Urine glucose and amino acids from normothermically perfused pig kidneys, with and without prior cold ischemia, over four hours

Pig kidneys were kept alive outside the body by normothermic perfusion with the animal's own whole blood, and the urine they made was collected hour by hour for four hours. Control kidneys were flushed with cold preservation solution and reperfused at once. Cold-ischemia kidneys were stored on ice in that solution for 22 hours first, mimicking clinical cold storage before transplantation. Filtered glucose and amino acids are normally almost entirely reabsorbed by the proximal tubule, so their appearance in urine is a readout of tubular function.

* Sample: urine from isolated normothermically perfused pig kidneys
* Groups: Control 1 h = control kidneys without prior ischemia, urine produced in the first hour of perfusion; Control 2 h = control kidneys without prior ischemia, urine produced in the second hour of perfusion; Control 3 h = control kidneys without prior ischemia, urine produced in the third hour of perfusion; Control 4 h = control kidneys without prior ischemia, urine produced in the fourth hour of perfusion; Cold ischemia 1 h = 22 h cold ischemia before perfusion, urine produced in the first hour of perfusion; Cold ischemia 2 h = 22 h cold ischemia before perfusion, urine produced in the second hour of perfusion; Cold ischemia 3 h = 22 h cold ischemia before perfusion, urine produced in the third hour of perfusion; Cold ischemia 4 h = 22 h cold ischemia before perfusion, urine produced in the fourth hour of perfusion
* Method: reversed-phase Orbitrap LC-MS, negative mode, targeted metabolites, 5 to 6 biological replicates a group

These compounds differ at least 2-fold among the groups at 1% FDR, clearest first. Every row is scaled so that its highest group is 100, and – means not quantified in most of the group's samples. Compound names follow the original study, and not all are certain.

Molecule	Control 1 h	Control 2 h	Control 3 h	Control 4 h	Cold ischemia 1 h	Cold ischemia 2 h	Cold ischemia 3 h	Cold ischemia 4 h
Glutamine	97	25	10	9	100	32	13	8
Glucose	58	41	17	15	89	100	81	44
Methionine	14	18	24	47	45	79	100	94
Phenylalanine	16	21	27	50	43	77	96	100
Proline	19	20	32	58	45	71	83	100
Tyrosine	18	19	33	64	48	82	100	97
Serine	17	23	19	27	42	100	66	42
Valine	26	21	25	53	51	78	89	100
Glycine	65	36	39	51	100	95	97	68

Glutamine was highest in first-hour urine in both groups and fell steadily during perfusion. Glucose and several amino acids, including methionine, phenylalanine, tyrosine, proline and valine, were higher in urine from cold-stored kidneys, which fits reduced proximal tubular reabsorption after ischemic injury. Urine output and composition varied widely between kidneys, so individual time points are noisy.